**Serum proteome of healthy adults, patients with acute respiratory distress syndrome, and patients with ventilator-associated pneumonia**

Serum was collected from adults with acute respiratory distress syndrome (ARDS) within 24 hours of diagnosis while on mechanical ventilation in intensive care, from patients with ventilator-associated pneumonia as a critically ill comparison group, and from healthy volunteers. ARDS is diffuse inflammatory injury of the alveolar-capillary barrier that causes low blood oxygen and fluid-filled lungs. Proteins were measured by label-free data-independent acquisition mass spectrometry of digested whole serum.

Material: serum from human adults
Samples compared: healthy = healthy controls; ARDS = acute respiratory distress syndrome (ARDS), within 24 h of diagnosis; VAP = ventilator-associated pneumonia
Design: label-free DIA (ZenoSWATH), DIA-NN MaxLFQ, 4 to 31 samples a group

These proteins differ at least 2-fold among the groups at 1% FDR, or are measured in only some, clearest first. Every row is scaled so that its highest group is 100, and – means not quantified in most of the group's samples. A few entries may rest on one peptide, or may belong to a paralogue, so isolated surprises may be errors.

Gene name	Accession	Description	healthy	ARDS	VAP
SAA1	P0DJI8	Serum amyloid A-1 protein	2	99	100
LBP	P18428	Lipopolysaccharide-binding protein	12	93	100
LRG1	P02750	Leucine-rich alpha-2-glycoprotein	18	77	100
SFTPB	P07988	Pulmonary surfactant-associated protein B	14	100	17
TTR	P02766	Transthyretin	100	19	56
SERPINA3	P01011	Alpha-1-antichymotrypsin	30	100	100
CRTAC1	Q9NQ79	Cartilage acidic protein 1	100	30	20
HRG	P04196	Histidine-rich glycoprotein	100	24	60
GSN	P06396	Gelsolin	100	37	36
APOA4	P06727	Apolipoprotein A-IV	100	24	45
FETUB	Q9UGM5	Fetuin-B	81	29	100
CLEC3B	P05452	Tetranectin	100	39	40
AHSG	P02765	Alpha-2-HS-glycoprotein	100	31	57
ACTB/ACTG1	P60709	Actin, cytoplasmic 1	22	100	32
AFM	P43652	Afamin	100	32	41
SERPINA4	P29622	Kallistatin	100	26	50
LCP1	P13796	Plastin-2	28	100	38
B2M	P61769	Beta-2-microglobulin	26	100	32
ORM1	P02763	Alpha-1-acid glycoprotein 1	38	100	85
SERPINA5	P05154	Plasma serine protease inhibitor	100	24	53
IGFALS	P35858	Insulin-like growth factor-binding protein complex acid labile subunit	100	27	56
BCHE	P06276	Cholinesterase	100	37	48
PGLYRP2	Q96PD5	N-acetylmuramoyl-L-alanine amidase	100	33	42
YWHAE	P62258	14-3-3 protein epsilon	–	100	29
GPLD1	P80108	Phosphatidylinositol-glycan-specific phospholipase D	100	31	58
CETP	P11597	Cholesteryl ester transfer protein	100	36	66
PFN1	P07737	Profilin-1	36	100	29
PPIA	P62937	Peptidyl-prolyl cis-trans isomerase A	33	100	49
IGFBP3	P17936	Insulin-like growth factor-binding protein 3	100	36	69
IGFBP2	P18065	Insulin-like growth factor-binding protein 2	36	100	46
ICAM1	P05362	Intercellular adhesion molecule 1	37	100	38
PON3	Q15166	Serum paraoxonase/lactonase 3	100	34	63
FN1	P02751	Fibronectin	100	31	66
LCAT	P04180	Phosphatidylcholine-sterol acyltransferase	100	38	64
TNC	P24821	Tenascin	35	100	68
IGFBP4	P22692	Insulin-like growth factor-binding protein 4	38	100	50
CD14	P08571	Monocyte differentiation antigen CD14	41	78	100
HGFAC	Q04756	Hepatocyte growth factor activator serine protease	100	41	55
PON1	P27169	Serum paraoxonase/arylesterase 1	100	40	63
CFP	P27918	Properdin	100	47	60
KLKB1	P03952	Plasma kallikrein	100	45	54
SELENOP	P49908	Selenoprotein P	100	45	73
APOM	O95445	Apolipoprotein M	100	44	63
F13B	P05160	Coagulation factor XIII B chain	100	48	57

Classic positive acute-phase proteins, including serum amyloid A-1, lipopolysaccharide-binding protein, leucine-rich alpha-2-glycoprotein and alpha-1-antichymotrypsin, are low in healthy serum and high in both patient groups. Liver-made proteins that fall during systemic inflammation, such as transthyretin, afamin, fetuin-A and histidine-rich glycoprotein, are highest in healthy serum. Surfactant protein B, which leaks into blood when the alveolar barrier is damaged, peaks in ARDS, as do intracellular proteins like actin, plastin-2 and profilin-1 that point to cell injury. Patients in intensive care differ from healthy volunteers in many ways besides the lung disease, including treatment and general critical illness.